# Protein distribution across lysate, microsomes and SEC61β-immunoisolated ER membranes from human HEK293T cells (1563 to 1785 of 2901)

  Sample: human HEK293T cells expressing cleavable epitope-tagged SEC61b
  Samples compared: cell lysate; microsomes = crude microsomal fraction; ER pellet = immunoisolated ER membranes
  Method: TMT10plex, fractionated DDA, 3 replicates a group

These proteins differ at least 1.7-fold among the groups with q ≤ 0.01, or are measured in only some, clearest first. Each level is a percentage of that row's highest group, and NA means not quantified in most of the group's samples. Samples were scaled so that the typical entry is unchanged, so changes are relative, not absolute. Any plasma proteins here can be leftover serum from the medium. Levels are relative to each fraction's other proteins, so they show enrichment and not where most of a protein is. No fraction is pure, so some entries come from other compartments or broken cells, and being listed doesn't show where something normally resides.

Gene	Protein	cell lysate	microsomes	ER pellet
PPP4C	Serine/threonine-protein phosphatase 4 catalytic subunit	100	63	39
ZNF354A	Zinc finger protein 354A	40	68	100
USP42	Ubiquitin carboxyl-terminal hydrolase 42	38	100	30
CLCN3	H(+)/Cl(-) exchange transporter 3	38	100	74
PSMB6	Proteasome subunit beta type-6	56	100	36
CKMT1A	Creatine kinase U-type, mitochondrial	100	52	39
VAMP7	Vesicle-associated membrane protein 7	39	100	74
APEX1	DNA repair nuclease/redox regulator APEX1	100	87	35
MAP7D1	MAP7 domain-containing protein 1	35	100	55
PNKP	Bifunctional polynucleotide phosphatase/kinase	100	85	40
FRYL	Protein furry homolog-like	46	100	40
NAPG	Gamma-soluble NSF attachment protein	41	100	59
RPAP3	RNA polymerase II-associated protein 3	100	70	40
HSPBP1	Hsp70-binding protein 1	100	59	34
LIPA	Lysosomal acid lipase/cholesteryl ester hydrolase	30	51	100
CACTIN	Splicing factor Cactin	74	100	34
SHMT2	Serine hydroxymethyltransferase, mitochondrial	100	40	55
ZNF658	Zinc finger protein 658	49	100	35
SDK2	Protein sidekick-2	36	56	100
KIDINS220	Kinase D-interacting substrate of 220 kDa	34	62	100
NOTCH3	Neurogenic locus notch homolog protein 3	37	59	100
FMR1	Fragile X messenger ribonucleoprotein 1	68	100	30
MRPL58	Large ribosomal subunit protein mL62	100	43	35
MFAP1	Microfibrillar-associated protein 1	51	100	34
NPAT	Protein NPAT	41	100	37
PPM1G	Protein phosphatase 1G	100	52	38
HS2ST1	Heparan sulfate 2-O-sulfotransferase 1	29	61	100
SNX5	Sorting nexin-5	100	73	31
AKT1S1	Proline-rich AKT1 substrate 1	51	35	100
VCP	Transitional endoplasmic reticulum ATPase	31	37	100
TIMP1	Metalloproteinase inhibitor 1	32	42	100
ZNF337	Zinc finger protein 337	32	100	46
SMARCAD1	SWI/SNF-related matrix-associated actin-dependent regulator of chromatin subfamily A containing DEAD/H box 1	100	62	33
RBM27	RNA-binding protein 27	100	65	34
PURA	Transcriptional activator protein Pur-alpha	29	100	73
BRIX1	Ribosome biogenesis protein BRX1 homolog	28	100	49
VAMP3	Vesicle-associated membrane protein 3	36	100	60
TES	Testin	100	55	39
CCDC137	Coiled-coil domain-containing protein 137	30	100	40
NOL9	Polynucleotide 5'-hydroxyl-kinase NOL9	38	100	57
PIEZO1	Piezo-type mechanosensitive ion channel component 1	36	68	100
ULBP2	UL16-binding protein 2	34	60	100
LRPPRC	Leucine-rich PPR motif-containing protein, mitochondrial	100	37	59
RPSA	Small ribosomal subunit protein uS2	68	100	36
ECSIT	Evolutionarily conserved signaling intermediate in Toll pathway, mitochondrial	100	33	75
NOP2	28S rRNA (cytosine(4447)-C(5))-methyltransferase	42	100	36
CTNNB1	Catenin beta-1	34	38	100
MTPN	Myotrophin	100	48	29
PCYT2	Ethanolamine-phosphate cytidylyltransferase	100	52	29
FANCE	Fanconi anemia group E protein	61	38	100
PHB2	Prohibitin-2	100	33	55
ARMH3	Armadillo-like helical domain-containing protein 3	100	57	35
ZNF574	Zinc finger protein 574	33	48	100
ATP5F1B	ATP synthase F(1) complex subunit beta, mitochondrial	100	38	43
DDX31	ATP-dependent DNA helicase DDX31	36	100	84
CNTN1	Contactin-1	42	62	100
ZHX1	Zinc fingers and homeoboxes protein 1	29	55	100
ROR1	Inactive tyrosine-protein kinase transmembrane receptor ROR1	38	54	100
EIF3J	Eukaryotic translation initiation factor 3 subunit J	100	53	41
GEMIN5	Gem-associated protein 5	41	100	61
MYO5A	Unconventional myosin-Va	40	100	69
SKIC2	Superkiller complex protein 2	42	100	43
STOML2	Stomatin-like protein 2, mitochondrial	100	40	57
RAB35	Ras-related protein Rab-35	30	65	100
RNF123	E3 ubiquitin-protein ligase RNF123	63	37	100
TWF2	Twinfilin-2	100	71	37
CC2D1B	Coiled-coil and C2 domain-containing protein 1B	30	36	100
KNOP1	Lysine-rich nucleolar protein 1	30	100	53
SYNCRIP	Heterogeneous nuclear ribonucleoprotein Q	47	100	32
GNL3L	Guanine nucleotide-binding protein-like 3-like protein	35	100	74
PPM1B	Protein phosphatase 1B	100	55	33
PRMT7	Protein arginine N-methyltransferase 7	100	64	38
HSPA4L	Heat shock 70 kDa protein 4L	100	76	37
IL6ST	Interleukin-6 receptor subunit beta	33	62	100
MRPS5	Small ribosomal subunit protein uS5m	100	34	41
SUOX	Sulfite oxidase, mitochondrial	100	35	45
NUMB	Protein numb homolog	41	46	100
KRAS	GTPase KRas	32	57	100
DHRS4	Dehydrogenase/reductase SDR family member 4	31	57	100
TEDC1	Tubulin epsilon and delta complex protein 1	41	100	53
DPH2	2-(3-amino-3-carboxypropyl)histidine synthase subunit 2	100	53	41
MRPL22	Large ribosomal subunit protein uL22m	38	36	100
GGCT	Gamma-glutamylcyclotransferase	100	67	31
EIF3E	Eukaryotic translation initiation factor 3 subunit E	100	88	36
RPS17	Small ribosomal subunit protein eS17	30	100	58
ABCB10	ATP-binding cassette sub-family B member 10, mitochondrial	100	38	94
EMG1	Ribosomal RNA small subunit methyltransferase NEP1	64	100	31
LDLR	Low-density lipoprotein receptor	36	53	100
DDR2	Discoidin domain-containing receptor 2	41	76	100
MT-CO2	Cytochrome c oxidase subunit 2	100	45	39
TEX10	Testis-expressed protein 10	37	100	42
BCL2L13	Bcl-2-like protein 13	100	37	83
CBX2	Chromobox protein homolog 2	37	87	100
DDX28	Probable ATP-dependent RNA helicase DDX28	100	32	27
TRAFD1	TRAF-type zinc finger domain-containing protein 1	94	100	33
ATP5PB	ATP synthase peripheral stalk subunit b, mitochondrial	100	39	36
CXADR	Coxsackievirus and adenovirus receptor	37	54	100
QNG1	Queuosine 5'-phosphate N-glycosylase/hydrolase	54	36	100
TELO2	Telomere length regulation protein TEL2 homolog	100	58	40
MSI2	RNA-binding protein Musashi homolog 2	33	100	69
MYL6	Myosin light polypeptide 6	100	90	43
GZF1	GDNF-inducible zinc finger protein 1	38	100	52
SMU1	WD40 repeat-containing protein SMU1	88	100	40
FH	Fumarate hydratase, mitochondrial	100	40	44
TSPAN3	Tetraspanin-3	39	100	78
COQ6	Ubiquinone biosynthesis monooxygenase COQ6, mitochondrial	100	31	NA
MCUB	Calcium uniporter regulatory subunit MCUb, mitochondrial	64	33	100
TOP3B	DNA topoisomerase 3-beta-1	100	84	36
VAMP2	Vesicle-associated membrane protein 2	38	100	52
DLAT	Dihydrolipoyllysine-residue acetyltransferase component of pyruvate dehydrogenase complex, mitochondrial	100	43	42
ETFDH	Electron transfer flavoprotein-ubiquinone oxidoreductase, mitochondrial	100	28	34
SUPV3L1	ATP-dependent RNA helicase SUPV3L1, mitochondrial	100	41	93
INSR	Insulin receptor	35	54	100
TMEM59	Transmembrane protein 59	40	100	66
OSBPL9	Oxysterol-binding protein-related protein 9	100	64	39
PRPF6	Pre-mRNA-processing factor 6	53	100	40
COQ5	2-methoxy-6-polyprenyl-1,4-benzoquinol methylase, mitochondrial	45	34	100
IGF1R	Insulin-like growth factor 1 receptor	31	49	100
FAU	Ubiquitin-like FUBI-ribosomal protein eS30 fusion protein	28	100	44
CDK13	Cyclin-dependent kinase 13	97	100	39
HELZ2	3'-5' exoribonuclease HELZ2	32	100	NA
PSMB7	Proteasome subunit beta type-7	51	100	39
MAPK3	Mitogen-activated protein kinase 3	100	57	40
SFPQ	Splicing factor, proline- and glutamine-rich	100	47	37
RRP1B	Ribosomal RNA processing protein 1 homolog B	34	100	47
UBA1	Ubiquitin-like modifier-activating enzyme 1	100	63	37
ZMYM4	Zinc finger MYM-type protein 4	100	50	40
GOLM2	Protein GOLM2	39	62	100
DDX18	ATP-dependent RNA helicase DDX18	44	100	32
DDX6	Probable ATP-dependent RNA helicase DDX6	62	100	40
GOPC	Golgi-associated PDZ and coiled-coil motif-containing protein	100	67	41
PDSS2	All trans-polyprenyl-diphosphate synthase PDSS2	100	44	34
LAS1L	Ribosomal biogenesis protein LAS1L	38	100	49
VARS2	Valine--tRNA ligase, mitochondrial	100	36	65
MRPS2	Small ribosomal subunit protein uS2m	100	36	41
MSI1	RNA-binding protein Musashi homolog 1	33	100	63
CBARP	Voltage-dependent calcium channel beta subunit-associated regulatory protein	38	68	100
TMEM65	Transmembrane protein 65	75	34	100
SLC25A5	ADP/ATP translocase 2	100	28	39
PLAA	Phospholipase A-2-activating protein	100	74	43
CC2D1A	Coiled-coil and C2 domain-containing protein 1A	38	37	100
XPO4	Exportin-4	100	63	31
RECQL4	ATP-dependent DNA helicase Q4	100	98	37
MRPS23	Small ribosomal subunit protein mS23	100	36	73
DNMT3B	DNA (cytosine-5)-methyltransferase 3B	35	50	100
SEPTIN8	Septin-8	100	75	39
GPATCH1	G patch domain-containing protein 1	40	100	62
SLC39A10	Zinc transporter ZIP10	39	61	100
FREM2	FRAS1-related extracellular matrix protein 2	41	100	89
ARFGAP2	ADP-ribosylation factor GTPase-activating protein 2	100	54	43
PTCD3	Small ribosomal subunit protein mS39	100	37	47
SNRNP40	U5 small nuclear ribonucleoprotein 40 kDa protein	39	100	42
FBXO30	F-box only protein 30	100	64	42
KIF16B	Kinesin-like protein KIF16B	37	51	100
ETAA1	Ewing's tumor-associated antigen 1	38	75	100
FTSJ3	pre-rRNA 2'-O-ribose RNA methyltransferase FTSJ3	29	100	38
RALGAPB	Ral GTPase-activating protein subunit beta	43	52	100
SART3	Spliceosome associated factor 3, U4/U6 recycling protein	43	100	42
WDR44	WD repeat-containing protein 44	100	61	38
LARP1B	La-related protein 1B	41	100	40
KCTD5	BTB/POZ domain-containing protein KCTD5	41	100	80
CDC40	Pre-mRNA-processing factor 17	34	100	53
OGFOD1	Prolyl 3-hydroxylase OGFOD1	100	77	39
YIPF3	Protein YIPF3	38	69	100
POLR1D	DNA-directed RNA polymerases I and III subunit RPAC2	97	100	43
TARBP2	RISC-loading complex subunit TARBP2	35	100	62
PPP1R3F	Protein phosphatase 1 regulatory subunit 3F	41	90	100
MRPS11	Small ribosomal subunit protein uS11m	100	33	45
NSRP1	Nuclear speckle splicing regulatory protein 1	81	100	37
XRCC4	DNA repair protein XRCC4	100	41	29
ELAC2	Zinc phosphodiesterase ELAC protein 2	100	43	55
XAB2	Pre-mRNA-splicing factor SYF1	36	100	97
LIN28B	Protein lin-28 homolog B	42	100	51
LAMTOR2	Ragulator complex protein LAMTOR2	42	98	100
PAM16	Mitochondrial import inner membrane translocase subunit TIM16	100	35	81
RTF2	Replication termination factor 2	100	76	44
LAMTOR1	Ragulator complex protein LAMTOR1	37	66	100
RPUSD3	Mitochondrial mRNA pseudouridine synthase RPUSD3	100	34	34
BRCA2	Breast cancer type 2 susceptibility protein	40	100	55
XPNPEP3	Xaa-Pro aminopeptidase 3	100	52	41
ZYX	Zyxin	100	63	36
KIF20B	Kinesin-like protein KIF20B	100	78	39
DIAPH1	Protein diaphanous homolog 1	100	72	37
ANTXR1	Anthrax toxin receptor 1	38	76	100
UBIAD1	UbiA prenyltransferase domain-containing protein 1	34	58	100
GPR155	Lysosomal cholesterol signaling protein	38	66	100
TBL1X	F-box-like/WD repeat-containing protein TBL1X	44	50	100
KCTD12	BTB/POZ domain-containing protein KCTD12	100	63	36
EIF5A	Eukaryotic translation initiation factor 5A-1	100	73	37
NBPF10	NBPF family member NBPF10	36	100	77
AGK	Acylglycerol kinase, mitochondrial	100	32	76
KDM5B	Lysine-specific demethylase 5B	70	39	100
SERBP1	SERPINE1 mRNA-binding protein 1	53	100	34
STMN3	Stathmin-3	42	100	90
BTBD1	BTB/POZ domain-containing protein 1	41	100	64
CAPZB	F-actin-capping protein subunit beta	63	100	41
DARS2	Aspartate--tRNA ligase, mitochondrial	100	37	54
TENT4B	Terminal nucleotidyltransferase 4B	44	100	48
ACO2	Aconitate hydratase, mitochondrial	100	39	53
ZFYVE16	Zinc finger FYVE domain-containing protein 16	51	38	100
COX6C	Cytochrome c oxidase subunit 6C	100	41	71
BCLAF1	Bcl-2-associated transcription factor 1	40	100	37
ETFB	Electron transfer flavoprotein subunit beta	100	40	52
LRRC8A	Volume-regulated anion channel subunit LRRC8A	36	62	100
DDX56	Probable ATP-dependent RNA helicase DDX56	39	100	31
ARFIP2	Arfaptin-2	100	69	41
PTPRF	Receptor-type tyrosine-protein phosphatase F	43	58	100
NDUFV2	NADH dehydrogenase [ubiquinone] flavoprotein 2, mitochondrial	100	38	41
MMS19	MMS19 nucleotide excision repair protein homolog	42	100	45
FXR1	RNA-binding protein FXR1	100	94	36
STEAP3	Metalloreductase STEAP3	41	100	71
SF3B2	Splicing factor 3B subunit 2	42	100	39
NOP53	Ribosome biogenesis protein NOP53	34	100	49
WASH6P	WAS protein family homolog 6	100	66	43
CLPB	Mitochondrial disaggregase	100	41	45
FARS2	Phenylalanine--tRNA ligase, mitochondrial	100	43	47
MRPL3	Large ribosomal subunit protein uL3m	75	43	100
ZDHHC13	Palmitoyltransferase ZDHHC13	42	100	99
BCR	Breakpoint cluster region protein	51	42	100
ZNF275	Zinc finger protein 275	34	100	45
UAP1	UDP-N-acetylhexosamine pyrophosphorylase	100	64	40
POGZ	Pogo transposable element with ZNF domain	100	37	30
AQR	RNA helicase aquarius	36	100	61